Lipids in human stool from people with Crohn's disease, ulcerative colitis or no IBD (reversed-phase, positive mode)

Reversed-phase LC-MS in positive ion mode was used to profile lipids such as triacylglycerols, cholesteryl esters, ceramides and phospholipids in stool from people with Crohn's disease, ulcerative colitis and non-IBD controls. Samples came from a US clinic cohort and a Dutch validation cohort. Gut bacteria modify dietary and host lipids, for example reducing cholesterol via cholestenone to coprostanol.

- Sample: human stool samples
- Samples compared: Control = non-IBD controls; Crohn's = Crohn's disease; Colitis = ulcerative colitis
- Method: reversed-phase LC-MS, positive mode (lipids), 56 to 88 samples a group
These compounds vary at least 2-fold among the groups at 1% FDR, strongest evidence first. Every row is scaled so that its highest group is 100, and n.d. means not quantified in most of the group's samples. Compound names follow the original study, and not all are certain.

metabolite	Control	Crohn's	Colitis
CE 18:1	14	100	50
Linoleoyl ethanolamide	18	100	14
Cholestenone	100	10	37
N-Oleoylethanolamine	19	100	22
Cer 18:1;O2/16:0	24	100	56
Sphingosine	23	100	42
CE 18:2	27	100	56
CE 20:4	32	100	69
Palmitoylethanolamide	37	100	42

Cholesteryl esters, the ceramide Cer 18:1;O2/16:0, sphingosine and N-acylethanolamines (linoleoyl, oleoyl and palmitoyl ethanolamide) all peak in Crohn's disease stool, matching the reported enrichment of sphingolipids in IBD. Cholestenone, an intermediate in bacterial cholesterol reduction, is highest in controls and markedly lower in Crohn's disease. Some lipid differences may reflect altered absorption or diet rather than inflammation alone.